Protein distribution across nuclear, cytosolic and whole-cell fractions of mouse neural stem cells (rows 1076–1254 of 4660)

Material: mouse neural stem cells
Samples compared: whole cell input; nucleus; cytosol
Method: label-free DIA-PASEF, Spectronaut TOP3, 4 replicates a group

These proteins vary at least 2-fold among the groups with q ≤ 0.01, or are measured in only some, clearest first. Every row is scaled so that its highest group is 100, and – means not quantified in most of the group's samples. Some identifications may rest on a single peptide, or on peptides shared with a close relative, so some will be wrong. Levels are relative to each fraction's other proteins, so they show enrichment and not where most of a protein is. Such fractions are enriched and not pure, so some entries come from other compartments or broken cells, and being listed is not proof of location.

Pcgf6 – Polycomb group RING finger protein 6; whole cell input = 24, nucleus = 100, cytosol = 14
Gspt1 – Eukaryotic peptide chain release factor GTP-binding subunit ERF3A; whole cell input = 69, nucleus = 17, cytosol = 100
Vps4b – Vacuolar protein sorting-associated protein 4B; whole cell input = 64, nucleus = 15, cytosol = 100
Gpn3 – GPN-loop GTPase 3; whole cell input = 65, nucleus = 19, cytosol = 100
Prkar1a – cAMP-dependent protein kinase type I-alpha regulatory subunit; whole cell input = 57, nucleus = 16, cytosol = 100
L3mbtl3 – Lethal(3)malignant brain tumor-like protein 3; whole cell input = 31, nucleus = 100, cytosol = 12
Cpsf4 – Cleavage and polyadenylation specificity factor subunit 4; whole cell input = 32, nucleus = 100, cytosol = 15
Emc1 – ER membrane protein complex subunit 1; whole cell input = 60, nucleus = 100, cytosol = 11
Vta1 – Vacuolar protein sorting-associated protein VTA1 homolog; whole cell input = 86, nucleus = 19, cytosol = 100
Poldip3 – Polymerase delta-interacting protein 3; whole cell input = 34, nucleus = 100, cytosol = 13
Commd4 – COMM domain-containing protein 4; whole cell input = 57, nucleus = 10, cytosol = 100
Zpr1 – Zinc finger protein ZPR1; whole cell input = 52, nucleus = 19, cytosol = 100
Ciao3 – Cytosolic iron-sulfur assembly component 3; whole cell input = 73, nucleus = 15, cytosol = 100
Rpl8 – Large ribosomal subunit protein uL2; whole cell input = 58, nucleus = 16, cytosol = 100
Iars1 – Isoleucine--tRNA ligase, cytoplasmic; whole cell input = 52, nucleus = 17, cytosol = 100
Gtf3c2 – General transcription factor 3C polypeptide 2; whole cell input = 30, nucleus = 100, cytosol = 18
Q80WR5 – UPF0688 protein C1orf174 homolog; whole cell input = 28, nucleus = 100, cytosol = 12
Phrf1 – PHD and RING finger domain-containing protein 1; whole cell input = 36, nucleus = 100, cytosol = 14
Nsmce3 – Non-structural maintenance of chromosomes element 3 homolog; whole cell input = 29, nucleus = 100, cytosol = 19
Nsl1 – Kinetochore-associated protein NSL1 homolog; whole cell input = 32, nucleus = 100, cytosol = 17
Nubp2 – Cytosolic Fe-S cluster assembly factor NUBP2; whole cell input = 57, nucleus = 17, cytosol = 100
Dad1 – Dolichyl-diphosphooligosaccharide--protein glycosyltransferase subunit DAD1; whole cell input = 48, nucleus = 100, cytosol = 12
Mrgbp – MRG/MORF4L-binding protein; whole cell input = 19, nucleus = 100, cytosol = 14
Rufy2 – RUN and FYVE domain-containing protein 2; whole cell input = 50, nucleus = 11, cytosol = 100
Hs2st1 – Heparan sulfate 2-O-sulfotransferase 1; whole cell input = 39, nucleus = 100, cytosol = 17
Surf2 – Surfeit locus protein 2; whole cell input = 54, nucleus = 10, cytosol = 100
Safb2 – Scaffold attachment factor B2; whole cell input = 18, nucleus = 100, cytosol = 12
Cpne2 – Copine-2; whole cell input = 49, nucleus = 12, cytosol = 100
Ap1m1 – AP-1 complex subunit mu-1; whole cell input = 68, nucleus = 16, cytosol = 100
Rabggta – Geranylgeranyl transferase type-2 subunit alpha; whole cell input = 51, nucleus = 12, cytosol = 100
Ahsa2 – Activator of 90 kDa heat shock protein ATPase homolog 2; whole cell input = 65, nucleus = 19, cytosol = 100
Rbfox2 – RNA binding protein fox-1 homolog 2; whole cell input = 28, nucleus = 100, cytosol = 12
Ankrd44 – Serine/threonine-protein phosphatase 6 regulatory ankyrin repeat subunit B; whole cell input = 100, nucleus = 5, cytosol = 55
Rpl7a – Large ribosomal subunit protein eL8; whole cell input = 54, nucleus = 19, cytosol = 100
Znf516 – Zinc finger protein 516; whole cell input = 28, nucleus = 100, cytosol = 9
Brca1 – Breast cancer type 1 susceptibility protein homolog; whole cell input = 31, nucleus = 100, cytosol = 13
Elob – Elongin-B; whole cell input = 55, nucleus = 14, cytosol = 100
Cyhr1 – Cysteine and histidine-rich protein 1; whole cell input = 44, nucleus = 13, cytosol = 100
Glmn – Glomulin; whole cell input = 63, nucleus = 17, cytosol = 100
Mak16 – Protein MAK16 homolog; whole cell input = 28, nucleus = 100, cytosol = 16
Nsd3 – Histone-lysine N-methyltransferase NSD3; whole cell input = 20, nucleus = 100, cytosol = 15
Ddx42 – ATP-dependent RNA helicase DDX42; whole cell input = 31, nucleus = 100, cytosol = 16
Azi2 – 5-azacytidine-induced protein 2; whole cell input = 95, nucleus = 12, cytosol = 100
Eprs1 – Bifunctional glutamate/proline--tRNA ligase; whole cell input = 53, nucleus = 17, cytosol = 100
Nedd4l – E3 ubiquitin-protein ligase NEDD4-like; whole cell input = 65, nucleus = 20, cytosol = 100
Ado – 2-aminoethanethiol dioxygenase; whole cell input = 48, nucleus = 12, cytosol = 100
Gmpr2 – GMP reductase 2; whole cell input = 46, nucleus = 16, cytosol = 100
Pfdn5 – Prefoldin subunit 5; whole cell input = 69, nucleus = 18, cytosol = 100
Taf1 – Transcription initiation factor TFIID subunit 1; whole cell input = 30, nucleus = 100, cytosol = 17
Akap9 – A-kinase anchor protein 9; whole cell input = 39, nucleus = 15, cytosol = 100
Elp5 – Elongator complex protein 5; whole cell input = 67, nucleus = 19, cytosol = 100
Hcfc2 – Host cell factor 2; whole cell input = 22, nucleus = 100, cytosol = 17
Zc3h14 – Zinc finger CCCH domain-containing protein 14; whole cell input = 27, nucleus = 100, cytosol = 18
Kbtbd4 – Kelch repeat and BTB domain-containing protein 4; whole cell input = 43, nucleus = 11, cytosol = 100
Zfp646 – Zinc finger protein 646; whole cell input = 23, nucleus = 100, cytosol = 13
Lsm12 – Protein LSM12; whole cell input = 62, nucleus = 14, cytosol = 100
Kat2a – Histone acetyltransferase KAT2A; whole cell input = 35, nucleus = 100, cytosol = 14
Rrp7a – Ribosomal RNA-processing protein 7 homolog A; whole cell input = 20, nucleus = 100, cytosol = 14
Nup88 – Nuclear pore complex protein Nup88; whole cell input = 47, nucleus = 100, cytosol = 15
Acss2 – Acetyl-coenzyme A synthetase, cytoplasmic; whole cell input = 47, nucleus = 14, cytosol = 100
Tp53rkb – EKC/KEOPS complex subunit Tp53rkb; whole cell input = 50, nucleus = 19, cytosol = 100
Psmb2 – Proteasome subunit beta type-2; whole cell input = 51, nucleus = 19, cytosol = 100
Ywhah – 14-3-3 protein eta; whole cell input = 51, nucleus = 19, cytosol = 100
Rpl21 – Large ribosomal subunit protein eL21; whole cell input = 54, nucleus = 20, cytosol = 100
Aldh7a1 – Alpha-aminoadipic semialdehyde dehydrogenase; whole cell input = 58, nucleus = 17, cytosol = 100
Akt3 – RAC-gamma serine/threonine-protein kinase; whole cell input = 53, nucleus = 11, cytosol = 100
Hikeshi – Protein Hikeshi; whole cell input = 48, nucleus = 9, cytosol = 100
Rabl2 – Rab-like protein 2A; whole cell input = 64, nucleus = 19, cytosol = 100
Cab39l – Calcium-binding protein 39-like; whole cell input = 52, nucleus = 12, cytosol = 100
Ada – Adenosine deaminase; whole cell input = 42, nucleus = 10, cytosol = 100
Phf2 – Lysine-specific demethylase PHF2; whole cell input = 24, nucleus = 100, cytosol = 13
Pex19 – Peroxisomal biogenesis factor 19; whole cell input = 68, nucleus = 15, cytosol = 100
Cbx8 – Chromobox protein homolog 8; whole cell input = 34, nucleus = 100, cytosol = 14
Dhps – Deoxyhypusine synthase; whole cell input = 48, nucleus = 15, cytosol = 100
Tbcc – Tubulin-specific chaperone C; whole cell input = 92, nucleus = 19, cytosol = 100
Epm2aip1 – EPM2A-interacting protein 1; whole cell input = 54, nucleus = 20, cytosol = 100
Znf330 – Zinc finger protein 330; whole cell input = 65, nucleus = 16, cytosol = 100
Otud6b – Deubiquitinase OTUD6B; whole cell input = 56, nucleus = 17, cytosol = 100
Ccbe1 – Collagen and calcium-binding EGF domain-containing protein 1; whole cell input = 17, nucleus = 100, cytosol = 8
Nif3l1 – NIF3-like protein 1; whole cell input = 46, nucleus = 15, cytosol = 100
Rae1 – mRNA export factor; whole cell input = 36, nucleus = 100, cytosol = 18
Thoc7 – THO complex subunit 7 homolog; whole cell input = 17, nucleus = 100, cytosol = 19
Atp6v1c1 – V-type proton ATPase subunit C 1; whole cell input = 68, nucleus = 19, cytosol = 100
Emc2 – ER membrane protein complex subunit 2; whole cell input = 55, nucleus = 100, cytosol = 16
Pde6d – Retinal rod rhodopsin-sensitive cGMP 3',5'-cyclic phosphodiesterase subunit delta; whole cell input = 64, nucleus = 19, cytosol = 100
Plaa – Phospholipase A-2-activating protein; whole cell input = 63, nucleus = 18, cytosol = 100
Ddrgk1 – DDRGK domain-containing protein 1; whole cell input = 52, nucleus = 100, cytosol = 15
Tpm4 – Tropomyosin alpha-4 chain; whole cell input = 55, nucleus = 17, cytosol = 100
Snw1 – SNW domain-containing protein 1; whole cell input = 25, nucleus = 100, cytosol = 20
Cdk2ap1 – Cyclin-dependent kinase 2-associated protein 1; whole cell input = 23, nucleus = 100, cytosol = 5
Map2k5 – Dual specificity mitogen-activated protein kinase kinase 5; whole cell input = 84, nucleus = 14, cytosol = 100
Thoc3 – THO complex subunit 3; whole cell input = 17, nucleus = 100, cytosol = 23
Arpp19 – cAMP-regulated phosphoprotein 19; whole cell input = 37, nucleus = 13, cytosol = 100
Tada3 – Transcriptional adapter 3; whole cell input = 26, nucleus = 100, cytosol = 17
Thop1 – Thimet oligopeptidase; whole cell input = 43, nucleus = 11, cytosol = 100
Sp1 – Transcription factor Sp1; whole cell input = 28, nucleus = 100, cytosol = 16
Eif2s3x – Eukaryotic translation initiation factor 2 subunit 3, X-linked; whole cell input = 57, nucleus = 21, cytosol = 100
Vps29 – Vacuolar protein sorting-associated protein 29; whole cell input = 53, nucleus = 17, cytosol = 100
Eif3b – Eukaryotic translation initiation factor 3 subunit B; whole cell input = 59, nucleus = 21, cytosol = 100
Paip1 – Polyadenylate-binding protein-interacting protein 1; whole cell input = 75, nucleus = 18, cytosol = 100
Iqgap1 – Ras GTPase-activating-like protein IQGAP1; whole cell input = 54, nucleus = 17, cytosol = 100
Gpn2 – GPN-loop GTPase 2; whole cell input = 62, nucleus = 17, cytosol = 100
Sf3a1 – Splicing factor 3A subunit 1; whole cell input = 24, nucleus = 100, cytosol = 19
Phf10 – PHD finger protein 10; whole cell input = 21, nucleus = 100, cytosol = 17
Crip2 – Cysteine-rich protein 2; whole cell input = 65, nucleus = 14, cytosol = 100
Elp2 – Elongator complex protein 2; whole cell input = 55, nucleus = 22, cytosol = 100
Lig3 – DNA ligase 3; whole cell input = 26, nucleus = 100, cytosol = 20
Tbpl1 – TATA box-binding protein-like 1; whole cell input = 62, nucleus = 13, cytosol = 100
Nbea – Neurobeachin; whole cell input = 77, nucleus = 19, cytosol = 100
Scamp2 – Secretory carrier-associated membrane protein 2; whole cell input = 63, nucleus = 17, cytosol = 100
Prmt3 – Protein arginine N-methyltransferase 3; whole cell input = 54, nucleus = 19, cytosol = 100
Commd1 – COMM domain-containing protein 1; whole cell input = 62, nucleus = 15, cytosol = 100
Senp8 – Sentrin-specific protease 8; whole cell input = 44, nucleus = 10, cytosol = 100
Ptbp3 – Polypyrimidine tract-binding protein 3; whole cell input = 23, nucleus = 100, cytosol = 20
Brd9 – Bromodomain-containing protein 9; whole cell input = 29, nucleus = 100, cytosol = 13
Cecr2 – Chromatin remodeling regulator CECR2; whole cell input = 14, nucleus = 100, cytosol = 14
Zwilch – Protein zwilch homolog; whole cell input = 54, nucleus = 13, cytosol = 100
Cdca2 – Cell division cycle-associated protein 2; whole cell input = 27, nucleus = 100, cytosol = 10
Creb1 – Cyclic AMP-responsive element-binding protein 1; whole cell input = 23, nucleus = 100, cytosol = 12
Tigar – Fructose-2,6-bisphosphatase TIGAR; whole cell input = 46, nucleus = 12, cytosol = 100
Tubb2a – Tubulin beta-2A chain; whole cell input = 66, nucleus = 20, cytosol = 100
Mapk1 – Mitogen-activated protein kinase 1; whole cell input = 55, nucleus = 19, cytosol = 100
Sgf29 – SAGA-associated factor 29; whole cell input = 32, nucleus = 100, cytosol = 20
Taf6 – Transcription initiation factor TFIID subunit 6; whole cell input = 31, nucleus = 100, cytosol = 16
Setd5 – Histone-lysine N-methyltransferase SETD5; whole cell input = 38, nucleus = 100, cytosol = 17
Znf521 – Zinc finger protein 521; whole cell input = 30, nucleus = 100, cytosol = 17
Kif1b – Kinesin-like protein KIF1B; whole cell input = 62, nucleus = 18, cytosol = 100
Hdac2 – Histone deacetylase 2; whole cell input = 24, nucleus = 100, cytosol = 19
Tti1 – TELO2-interacting protein 1 homolog; whole cell input = 69, nucleus = 19, cytosol = 100
Gmeb1 – Glucocorticoid modulatory element-binding protein 1; whole cell input = 32, nucleus = 100, cytosol = 20
Pcmt1 – Protein-L-isoaspartate(D-aspartate) O-methyltransferase; whole cell input = 55, nucleus = 16, cytosol = 100
Cstf1 – Cleavage stimulation factor subunit 1; whole cell input = 28, nucleus = 100, cytosol = 19
Copg1 – Coatomer subunit gamma-1; whole cell input = 68, nucleus = 19, cytosol = 100
Morc3 – MORC family CW-type zinc finger protein 3; whole cell input = 32, nucleus = 100, cytosol = 16
Hcfc1 – Host cell factor 1; whole cell input = 33, nucleus = 100, cytosol = 21
Ssr3 – Translocon-associated protein subunit gamma; whole cell input = 57, nucleus = 100, cytosol = 14
Eefsec – Selenocysteine-specific elongation factor; whole cell input = 54, nucleus = 22, cytosol = 100
Kat7 – Histone acetyltransferase KAT7; whole cell input = 19, nucleus = 100, cytosol = 17
Rlbp1 – Retinaldehyde-binding protein 1; whole cell input = 87, nucleus = 16, cytosol = 100
Cdyl2 – Chromodomain Y-like protein 2; whole cell input = 15, nucleus = 100, cytosol = –
Tnpo3 – Transportin-3; whole cell input = 56, nucleus = 21, cytosol = 100
Xpo7 – Exportin-7; whole cell input = 48, nucleus = 16, cytosol = 100
Emc6 – ER membrane protein complex subunit 6; whole cell input = 67, nucleus = 100, cytosol = 17
Cog5 – Conserved oligomeric Golgi complex subunit 5; whole cell input = 75, nucleus = 20, cytosol = 100
Rbbp5 – Retinoblastoma-binding protein 5; whole cell input = 31, nucleus = 100, cytosol = 21
Sirt1 – NAD-dependent protein deacetylase sirtuin-1; whole cell input = 56, nucleus = 16, cytosol = 100
Gabarapl2 – Gamma-aminobutyric acid receptor-associated protein-like 2; whole cell input = 56, nucleus = 18, cytosol = 100
Dctd – Deoxycytidylate deaminase; whole cell input = 48, nucleus = 11, cytosol = 100
Akt1s1 – Proline-rich AKT1 substrate 1; whole cell input = 71, nucleus = 21, cytosol = 100
Ciao2b – Cytosolic iron-sulfur assembly component 2B; whole cell input = 50, nucleus = 17, cytosol = 100
Serpinb6 – Serpin B6; whole cell input = 64, nucleus = 16, cytosol = 100
L3mbtl2 – Lethal(3)malignant brain tumor-like protein 2; whole cell input = 35, nucleus = 100, cytosol = 12
Riok2 – Serine/threonine-protein kinase RIO2; whole cell input = 48, nucleus = 15, cytosol = 100
Eif4a2 – Eukaryotic initiation factor 4A-II; whole cell input = 58, nucleus = 22, cytosol = 100
Fam110b – Protein FAM110B; whole cell input = 51, nucleus = 11, cytosol = 100
H1-6 – Histone H1t; whole cell input = 5, nucleus = 100, cytosol = –
Nub1 – NEDD8 ultimate buster 1; whole cell input = 61, nucleus = 16, cytosol = 100
Atg3 – Ubiquitin-like-conjugating enzyme ATG3; whole cell input = 87, nucleus = 18, cytosol = 100
Ipo4 – Importin-4; whole cell input = 58, nucleus = 19, cytosol = 100
Rpl13 – Large ribosomal subunit protein eL13; whole cell input = 57, nucleus = 20, cytosol = 100
Nup133 – Nuclear pore complex protein Nup133; whole cell input = 44, nucleus = 100, cytosol = 15
Hspbp1 – Hsp70-binding protein 1; whole cell input = 65, nucleus = 21, cytosol = 100
Trip13 – Pachytene checkpoint protein 2 homolog; whole cell input = 69, nucleus = 21, cytosol = 100
Eed – Polycomb protein EED; whole cell input = 24, nucleus = 100, cytosol = 20
Satb2 – DNA-binding protein SATB2; whole cell input = 36, nucleus = 100, cytosol = 10
Hspa4l – Heat shock 70 kDa protein 4L; whole cell input = 48, nucleus = 17, cytosol = 100
Rbpj – Recombining binding protein suppressor of hairless; whole cell input = 19, nucleus = 100, cytosol = 19
Arih1 – E3 ubiquitin-protein ligase ARIH1; whole cell input = 55, nucleus = 20, cytosol = 100
Asrgl1 – Isoaspartyl peptidase/L-asparaginase; whole cell input = 45, nucleus = 15, cytosol = 100
Paox – Peroxisomal N(1)-acetyl-spermine/spermidine oxidase; whole cell input = 54, nucleus = 16, cytosol = 100
Nup214 – Nuclear pore complex protein Nup214; whole cell input = 39, nucleus = 100, cytosol = 17
Prpf39 – Pre-mRNA-processing factor 39; whole cell input = 54, nucleus = 16, cytosol = 100
Ark2n – Protein ARK2N; whole cell input = 58, nucleus = 8, cytosol = 100
Ppia – Peptidyl-prolyl cis-trans isomerase A; whole cell input = 56, nucleus = 11, cytosol = 100
Smarcd2 – SWI/SNF-related matrix-associated actin-dependent regulator of chromatin subfamily D member 2; whole cell input = 13, nucleus = 100, cytosol = –
Dnajc10 – DnaJ homolog subfamily C member 10; whole cell input = 51, nucleus = 100, cytosol = 20
Gsdme – Gasdermin-E; whole cell input = 75, nucleus = 13, cytosol = 100
Rabep1 – Rab GTPase-binding effector protein 1; whole cell input = 52, nucleus = 19, cytosol = 100
Rnps1 – RNA-binding protein with serine-rich domain 1; whole cell input = 21, nucleus = 100, cytosol = 14